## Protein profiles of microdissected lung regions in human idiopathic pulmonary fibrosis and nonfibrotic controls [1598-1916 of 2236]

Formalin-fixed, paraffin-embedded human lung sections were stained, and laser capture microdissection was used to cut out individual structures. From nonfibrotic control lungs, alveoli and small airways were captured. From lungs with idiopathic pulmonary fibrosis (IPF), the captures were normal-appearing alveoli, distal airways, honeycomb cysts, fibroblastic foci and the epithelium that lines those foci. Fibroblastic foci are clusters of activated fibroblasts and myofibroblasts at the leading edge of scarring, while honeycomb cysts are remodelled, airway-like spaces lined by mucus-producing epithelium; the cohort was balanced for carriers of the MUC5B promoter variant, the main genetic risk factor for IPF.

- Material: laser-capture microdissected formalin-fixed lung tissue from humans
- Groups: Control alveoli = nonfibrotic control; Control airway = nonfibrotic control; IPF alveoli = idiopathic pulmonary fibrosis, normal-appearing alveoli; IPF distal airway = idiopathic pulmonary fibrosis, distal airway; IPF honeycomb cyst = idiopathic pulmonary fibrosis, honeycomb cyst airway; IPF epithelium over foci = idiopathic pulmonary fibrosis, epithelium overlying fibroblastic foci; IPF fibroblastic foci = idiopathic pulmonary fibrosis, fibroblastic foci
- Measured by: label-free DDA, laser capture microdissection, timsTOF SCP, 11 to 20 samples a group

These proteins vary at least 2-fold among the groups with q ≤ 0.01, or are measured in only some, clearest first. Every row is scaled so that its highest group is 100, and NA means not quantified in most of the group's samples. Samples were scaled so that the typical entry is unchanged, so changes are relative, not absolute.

gene name,accession,Control alveoli,Control airway,IPF alveoli,IPF distal airway,IPF honeycomb cyst,IPF epithelium over foci,IPF fibroblastic foci
MRC2,Q9UBG0,NA,NA,25,NA,NA,23,100
HDAC1,Q13547,70,100,41,93,77,89,40
CBY1,Q9Y3M2,NA,100,NA,47,26,NA,NA
CELSR1,Q9NYQ6,NA,38,NA,54,38,NA,100
G3BP2,Q9UN86,NA,39,26,81,100,38,43
PANK2,Q9BZ23,NA,100,NA,75,40,NA,NA
WDR54,Q9H977,NA,100,NA,76,47,NA,NA
H4C1,P62805,94,97,100,70,35,52,44
DNAAF1,Q8NEP3,49,36,100,36,20,NA,38
FTH1,P02794,67,35,88,41,30,97,100
CD14,P08571,NA,NA,100,NA,NA,NA,43
IMPA1,P29218,54,81,45,100,84,41,59
COPS4,Q9BT78,NA,83,55,78,100,67,33
PHB1,P35232,64,79,69,44,36,100,34
PSMB1,P20618,100,95,100,51,54,77,47
HAGH,Q16775,NA,86,43,100,53,36,46
MYH3,P11055,NA,NA,80,100,76,NA,30
DYNLT2B,Q8WW35,NA,59,NA,100,31,NA,NA
SLC25A6,P12236,NA,28,47,60,50,53,100
ATP5PF,P18859,NA,41,NA,100,83,51,99
INTS3,Q68E01,NA,100,NA,38,29,NA,NA
CMBL,Q96DG6,NA,56,32,100,84,37,43
RTN3,O95197,100,61,67,71,34,42,32
AGT,P01019,NA,NA,NA,33,21,NA,100
H3-7,Q5TEC6,92,100,95,65,36,43,31
P4HA2,O15460,NA,NA,NA,NA,NA,34,100
CDC37,Q16543,37,24,44,75,89,58,100
CFAP210,Q0VFZ6,NA,19,NA,100,39,NA,NA
EIF3C,Q99613,45,62,48,84,100,76,90
DNAH2,Q9P225,NA,20,NA,100,92,NA,72
VPS4B,O75351,NA,48,32,76,89,66,100
RAB27B,O00194,NA,42,45,59,100,98,50
NUP54,Q7Z3B4,NA,77,NA,100,81,NA,31
STS,P08842,100,41,77,24,25,82,51
PCDHGC4,Q9Y5F7,100,78,62,49,37,69,28
MPST,P25325,NA,44,100,33,56,76,20
ALDH16A1,Q8IZ83,84,100,63,62,66,43,37
RAN,P62826,62,64,63,81,64,44,100
ALOX5,P09917,NA,82,NA,32,30,100,21
IGKV3D-20,A0A0C4DH25,NA,NA,85,NA,32,57,100
VARS1,P26640,47,67,55,79,100,70,100
SMARCE1,Q969G3,NA,NA,NA,100,46,46,NA
HOOK3,Q86VS8,NA,NA,NA,NA,41,92,100
VAMP8,Q9BV40,72,100,70,77,53,92,27
RANBP3,Q9H6Z4,NA,70,19,92,100,54,61
A2ML1,A8K2U0,100,71,68,25,23,55,24
GGA2,Q9UJY4,NA,NA,NA,NA,25,25,100
CBX3,Q13185,65,85,47,100,92,86,65
GGH,Q92820,100,56,59,34,34,48,28
CSNK1A1,P48729,NA,74,NA,100,89,69,22
UBE4A,Q14139,NA,NA,NA,100,23,49,18
ZNF326,Q5BKZ1,NA,46,NA,39,30,37,100
LHPP,Q9H008,100,98,63,95,92,63,43
CYP2S1,Q96SQ9,NA,100,21,79,67,60,NA
ZSCAN18,Q8TBC5,NA,NA,NA,16,30,NA,100
GFUS,Q13630,NA,87,57,92,100,81,43
CBR1,P16152,60,100,57,53,50,43,52
BSN,Q9UPA5,NA,NA,NA,21,16,NA,100
CFAP58,Q5T655,NA,66,NA,100,35,NA,NA
RBM47,A0AV96,NA,57,NA,100,55,22,NA
CLTC,Q00610,43,100,59,48,45,100,49
RELA,Q04206,38,41,38,36,35,35,100
CCDC57,Q2TAC2,NA,100,NA,54,15,NA,NA
PPME1,Q9Y570,NA,NA,NA,100,62,NA,22
SEC24C,P53992,44,76,56,90,100,91,60
TAX1BP3,O14907,63,57,90,34,52,100,58
SRSF11,Q05519,NA,NA,100,31,30,NA,NA
MCAT,Q8IVS2,NA,100,NA,64,24,NA,NA
AGFG1,P52594,NA,22,45,97,96,44,100
ISOC2,Q96AB3,71,100,72,75,58,54,39
H3C1,P68431,95,81,100,57,28,40,56
ACAT1,P24752,55,40,78,91,71,56,100
RALB,P11234,NA,64,67,65,60,43,100
SEC63,Q9UGP8,NA,NA,NA,65,100,42,31
SSRP1,Q08945,NA,80,NA,100,66,39,25
CPSF1,Q10570,NA,100,NA,54,18,NA,63
HSD17B13,Q7Z5P4,NA,100,NA,39,16,NA,NA
GGT5,P36269,NA,NA,NA,27,59,NA,100
COL7A1,Q02388,79,39,NA,100,46,51,18
NAA15,Q9BXJ9,NA,NA,43,67,100,28,NA
PPP3CA,Q08209,100,35,68,52,61,77,87
SH3BP1,Q9Y3L3,NA,NA,100,14,27,33,NA
SRP9,P49458,NA,100,21,67,31,22,48
SELENBP1,Q13228,87,100,87,84,76,41,48
SLC25A13,Q9UJS0,NA,88,28,100,91,83,NA
DYNLL1,P63167,NA,25,NA,100,77,NA,61
SLC35F6,Q8N357,NA,NA,NA,26,44,100,71
AK3,Q9UIJ7,80,54,80,35,39,100,46
TNS3,Q68CZ2,NA,NA,60,NA,NA,36,100
BUB3,O43684,NA,100,41,86,61,57,36
PRDX6,P30041,78,79,76,96,69,46,100
PRF1,P14222,NA,NA,100,NA,NA,90,49
SH3GLB2,Q9NR46,NA,100,NA,73,93,52,44
PSMB9,P28065,64,80,100,46,41,62,38
CD74,P04233,37,64,38,47,100,60,34
PDCD5,O14737,NA,100,50,69,98,38,36
FLOT1,O75955,73,79,73,100,93,68,44
CST6,Q15828,100,42,36,25,20,26,27
SSR1,P43307,52,37,48,38,40,43,100
SRRM1,Q8IYB3,NA,NA,NA,100,73,NA,32
DYNC2I1,Q8WVS4,NA,100,NA,63,19,NA,NA
PACSIN2,Q9UNF0,45,29,36,82,100,85,73
CHMP2A,O43633,NA,100,84,90,84,91,46
PUF60,Q9UHX1,NA,54,NA,100,90,31,60
RANGAP1,P46060,NA,54,28,100,82,46,37
HSD17B12,Q53GQ0,NA,37,43,59,57,57,100
LAMP3,Q9UQV4,100,NA,44,NA,NA,NA,NA
SYTL1,Q8IYJ3,NA,100,NA,77,74,52,NA
CIMIP5,Q96LR7,NA,100,NA,74,37,NA,NA
MYO18A,Q92614,NA,NA,NA,36,100,17,30
RNPS1,Q15287,NA,100,49,68,63,84,32
DNAAF5,Q86Y56,NA,100,NA,56,27,NA,NA
IFT74,Q96LB3,NA,77,NA,100,45,NA,NA
SEC23IP,Q9Y6Y8,NA,85,NA,71,100,58,24
TMED9,Q9BVK6,50,49,38,53,87,62,100
LGALS3,P17931,43,100,49,66,70,53,41
RPS27A,P62979,100,57,58,54,39,44,64
IFT57,Q9NWB7,NA,100,NA,79,42,NA,NA
ODAD3,A5D8V7,NA,49,NA,100,48,NA,NA
CMAS,Q8NFW8,NA,74,NA,100,79,NA,25
PRRC1,Q96M27,NA,100,NA,89,89,43,67
APOL2,Q9BQE5,100,39,80,33,37,80,42
PPP5C,P53041,NA,38,NA,100,81,NA,NA
RUFY1,Q96T51,NA,NA,NA,70,93,35,100
FIP1L1,Q6UN15,NA,NA,NA,100,59,NA,19
GMDS,O60547,NA,43,NA,61,100,36,26
ACP1,P24666,47,100,64,79,70,70,45
ETF1,P62495,NA,33,30,54,100,65,76
TMED3,Q9Y3Q3,NA,88,NA,61,100,74,32
ACSS2,Q9NR19,NA,36,47,44,100,64,NA
PPIL1,Q9Y3C6,NA,42,NA,100,80,25,36
POLR2A,P24928,NA,53,NA,100,97,NA,27
CTSE,P14091,NA,NA,49,NA,32,100,NA
FAM3C,Q92520,NA,23,NA,51,100,27,36
SORBS2,O94875,NA,25,NA,19,16,17,100
FLOT2,Q14254,65,93,100,96,85,88,39
HABP2,Q14520,NA,32,77,58,44,44,100
PDAP1,Q13442,NA,60,38,74,80,48,100
HRAS,P01112,NA,42,NA,57,57,NA,100
ADK,P55263,NA,73,75,75,100,85,37
RPL13A,P40429,46,53,83,84,100,77,100
ATP8B1,O43520,NA,100,62,28,20,67,NA
GNL1,P36915,NA,80,NA,94,100,66,37
EIF4G2,P78344,NA,29,NA,89,80,38,100
GRN,P28799,NA,NA,NA,NA,49,100,NA
SERPIND1,P05546,NA,NA,26,19,NA,27,100
TIMM8B,Q9Y5J9,NA,100,NA,38,20,NA,NA
SARS2,Q9NP81,NA,49,NA,100,96,32,NA
IFT52,Q9Y366,NA,88,NA,100,30,NA,NA
SNX5,Q9Y5X3,66,38,66,45,56,67,100
CPVL,Q9H3G5,NA,NA,33,NA,NA,100,90
RRAGB,Q5VZM2,100,82,85,49,47,83,39
MAP2K2,P36507,35,100,25,26,18,26,23
GALNT7,Q86SF2,NA,31,NA,92,100,32,NA
PFKP,Q01813,NA,52,NA,66,95,43,100
H1-5,P16401,21,27,43,53,76,39,100
CTSA,P10619,100,49,67,24,41,80,60
NUCB2,P80303,NA,25,NA,81,100,NA,26
EBP,Q15125,NA,NA,91,35,41,100,NA
YWHAG,P61981,100,77,91,61,47,82,63
RPSA,P08865,100,67,83,46,47,61,51
VAMP2,P63027,92,97,100,41,43,47,97
SKIC8,Q9GZS3,NA,NA,NA,87,100,NA,35
LGALSL,Q3ZCW2,100,67,42,43,32,51,19
CEACAM5,P06731,100,35,61,NA,NA,42,NA
ADH1C,P00326,NA,89,NA,100,50,NA,30
PRDX1,Q06830,100,63,69,49,46,57,55
DPYD,Q12882,NA,61,NA,30,100,NA,28
DDRGK1,Q96HY6,NA,100,52,64,50,63,38
ERP29,P30040,100,91,80,75,84,88,44
EPB41L3,Q9Y2J2,NA,44,59,43,24,100,57
AGPAT2,O15120,NA,NA,NA,35,38,100,NA
PITRM1,Q5JRX3,NA,49,31,100,97,97,36
MAVS,Q7Z434,NA,59,32,100,77,NA,NA
COPS7A,Q9UBW8,NA,65,49,100,64,33,41
ARL8A,Q96BM9,NA,NA,NA,36,37,89,100
DNAJB13,P59910,NA,56,NA,100,45,NA,NA
TWF1,Q12792,NA,59,44,74,84,63,100
CFAP161,Q6P656,NA,80,NA,100,36,NA,NA
CLPB,Q9H078,NA,NA,NA,100,82,NA,23
NRAS,P01111,NA,NA,98,49,54,NA,100
KIF3A,Q9Y496,NA,NA,NA,100,34,NA,NA
EIF4A2,Q14240,42,100,23,34,25,36,30
SART1,O43290,NA,27,NA,59,34,100,NA
SNAPIN,O95295,100,89,97,61,61,97,43
EEF1A1,P68104,40,100,54,36,33,68,45
CUTA,O60888,NA,100,NA,73,79,85,36
RBX1,P62877,NA,46,NA,92,100,49,57
HSPB1,P04792,77,100,66,45,40,85,84
SEPTIN6,Q14141,NA,NA,NA,45,38,NA,100
TBCA,O75347,41,86,50,63,69,40,100
GCLM,P48507,NA,89,NA,95,100,NA,48
ARPC1A,Q92747,NA,48,NA,63,71,38,100
CHMP4B,Q9H444,42,78,63,72,74,100,76
TCIRG1,Q13488,49,NA,38,30,37,100,NA
SNX27,Q96L92,NA,100,NA,47,36,20,26
AGRN,O00468,85,NA,100,48,39,60,52
SAFB,Q15424,NA,76,NA,100,86,NA,38
SUOX,P51687,NA,NA,100,29,54,NA,NA
TMPO,P42167,46,76,42,100,68,37,48
NDUFA9,Q16795,NA,NA,NA,100,88,35,57
DMKN,Q6E0U4,81,77,37,30,32,100,NA
CTTN,Q14247,35,68,58,91,90,100,88
MAGOHB,Q96A72,35,62,51,100,95,53,62
NME9,Q86XW9,NA,14,NA,74,100,NA,NA
UCHL3,P15374,NA,51,NA,89,100,52,38
NXF1,Q9UBU9,NA,84,100,42,31,75,NA
BPGM,P07738,75,NA,100,NA,NA,25,NA
PIGR,P01833,38,33,36,45,100,28,21
DNAH10,Q8IVF4,34,100,25,91,36,22,NA
PSMD7,P51665,NA,33,100,39,48,44,32
SULT1A1,P50225,100,24,77,20,22,29,33
UBA2,Q9UBT2,NA,48,40,100,94,44,84
H1-3,P16402,46,68,91,81,39,40,100
RIBC1,Q8N443,NA,67,NA,100,31,NA,NA
ATP5MG,O75964,61,69,50,100,65,30,62
SEC31A,O94979,42,55,49,52,79,76,100
HUWE1,Q7Z6Z7,39,40,44,76,100,53,45
TOR1AIP1,Q5JTV8,NA,40,25,77,59,100,36
MCCC2,Q9HCC0,NA,48,NA,100,84,37,NA
AP2A2,O94973,NA,34,100,91,54,51,98
PSMC3,P17980,NA,40,31,60,100,46,81
CLC,Q05315,NA,NA,NA,NA,28,28,100
EXOC8,Q8IYI6,NA,NA,NA,47,100,NA,32
SLC35B2,Q8TB61,NA,72,27,87,100,49,62
SEC11A,P67812,73,60,74,44,53,100,61
PLEKHO2,Q8TD55,NA,NA,100,NA,NA,60,43
VAC14,Q08AM6,NA,NA,NA,39,48,NA,100
PTPN1,P18031,100,42,70,30,50,77,83
ATP2B4,P23634,45,51,81,81,54,48,100
OTUB1,Q96FW1,NA,100,49,96,90,64,63
PPCS,Q9HAB8,NA,49,24,74,100,40,32
ABLIM1,O14639,NA,30,59,56,24,100,NA
DNAJA2,O60884,NA,42,NA,59,100,NA,42
HINT2,Q9BX68,60,74,65,100,55,48,45
CSE1L,P55060,48,100,49,87,82,57,27
SNAP23,O00161,NA,34,52,100,98,87,100
USP7,Q93009,95,86,100,64,56,89,48
HDGFL2,Q7Z4V5,NA,67,NA,100,53,43,35
EXOSC9,Q06265,NA,NA,NA,24,21,100,NA
PYCARD,Q9ULZ3,NA,42,83,55,71,100,67
LRRC23,Q53EV4,NA,28,NA,100,43,NA,NA
IGF1R,P08069,NA,29,NA,100,23,NA,NA
RNF213,Q63HN8,NA,NA,47,58,92,100,NA
DYNLT1,P63172,NA,28,NA,66,100,NA,NA
PEPD,P12955,74,43,79,46,55,48,100
FLII,Q13045,NA,86,29,100,89,73,49
MISP,Q8IVT2,NA,24,18,26,28,100,NA
PABPC4,Q13310,NA,44,NA,100,89,23,72
BZW1,Q7L1Q6,NA,NA,NA,70,100,34,76
RPL18A,Q02543,NA,100,28,50,41,46,35
SYVN1,Q86TM6,NA,98,NA,45,47,100,38
RBP1,P09455,NA,NA,NA,NA,NA,32,100
ITPR1,Q14643,NA,34,NA,45,41,NA,100
PA2G4,Q9UQ80,59,83,50,100,93,50,89
NAE1,Q13564,NA,NA,NA,100,85,NA,36
APEH,P13798,98,65,100,66,57,83,48
ESYT2,A0FGR8,NA,32,NA,100,100,40,90
CKMT1A,P12532,36,31,100,23,25,22,NA
GMPR2,Q9P2T1,NA,83,44,100,62,39,NA
PRPF4,O43172,NA,30,NA,100,49,NA,NA
CCDC181,Q5TID7,NA,32,NA,100,48,NA,NA
IPO5,O00410,NA,26,NA,75,100,32,57
NDUFB7,P17568,NA,55,42,83,100,55,NA
PYCR3,Q53H96,NA,100,NA,57,74,NA,28
PSMD9,O00233,NA,NA,NA,100,77,41,96
FKBP15,Q5T1M5,NA,77,37,100,96,65,NA
DNAJC13,O75165,NA,31,NA,37,58,73,100
ENO2,P09104,56,100,53,83,44,34,74
ATG3,Q9NT62,NA,NA,67,39,53,100,47
TXNDC12,O95881,NA,63,43,100,63,53,34
EFHC2,Q5JST6,NA,50,NA,100,43,NA,NA
HCFC1,P51610,NA,49,NA,100,73,NA,NA
RAP1GDS1,P52306,NA,NA,NA,41,100,NA,NA
VILL,O15195,NA,31,NA,100,80,28,NA
TNPO1,Q92973,43,44,45,53,78,38,100
ALDH4A1,P30038,46,57,47,62,69,100,40
IFT122,Q9HBG6,NA,44,NA,100,43,NA,NA
RGN,Q15493,NA,NA,100,38,32,50,30
CTNNBL1,Q8WYA6,NA,NA,NA,100,76,NA,32
ZMPSTE24,O75844,NA,84,93,100,92,98,45
CFAP70,Q5T0N1,NA,22,NA,100,52,NA,NA
BLVRA,P53004,46,46,47,63,59,56,100
CIBAR2,Q6ZTR7,NA,94,NA,100,35,NA,NA
PNPLA6,Q8IY17,NA,35,44,32,33,100,NA
CCDC13,Q8IYE1,NA,100,34,84,39,NA,NA
UPF1,Q92900,NA,100,35,94,99,76,62
FUBP3,Q96I24,38,100,74,90,90,85,46
LIMD1,Q9UGP4,NA,NA,92,58,47,100,NA
PTPN23,Q9H3S7,NA,82,29,65,100,67,43
LARP4,Q71RC2,NA,NA,100,NA,NA,60,NA
CCDC170,Q8IYT3,NA,62,NA,100,35,NA,NA
TUBA1C,Q9BQE3,100,48,NA,27,62,83,NA
ITGA3,P26006,NA,43,100,54,48,58,30
NADSYN1,Q6IA69,100,68,75,38,41,53,NA
UBL3,O95164,NA,100,NA,31,63,NA,NA
ARCN1,P48444,42,54,57,81,100,83,91
BID,P55957,NA,NA,NA,41,55,100,NA
ACLY,P53396,49,100,69,84,68,67,54
SCFD1,Q8WVM8,NA,70,46,100,94,58,48
TECR,Q9NZ01,NA,86,39,100,95,58,NA
NAGA,P17050,NA,91,100,55,45,98,59
LAMTOR4,Q0VGL1,82,59,100,42,45,88,57
RP2,O75695,NA,NA,48,30,35,NA,100
LYPLA1,O75608,100,85,79,67,67,73,47
ACSF2,Q96CM8,NA,35,40,62,100,56,NA
CUL4A,Q13619,NA,76,NA,69,100,44,49
SLC30A9,Q6PML9,NA,56,100,24,18,86,NA
CTSH,P09668,48,30,61,34,30,100,47
DNAH7,Q8WXX0,NA,46,NA,100,45,NA,NA
SMS,P52788,NA,43,NA,31,41,NA,100
MAGED2,Q9UNF1,NA,NA,NA,77,100,NA,27
RPS8,P62241,32,100,35,44,37,41,55
GNS,P15586,NA,67,74,57,47,100,26
DHRS1,Q96LJ7,NA,73,48,62,93,100,36
TMED4,Q7Z7H5,NA,29,NA,83,100,NA,86
DYNLT4,Q5JR98,NA,43,NA,100,33,NA,NA
GRB2,P62993,50,53,73,60,59,80,100
SLU7,O95391,NA,NA,NA,100,31,NA,NA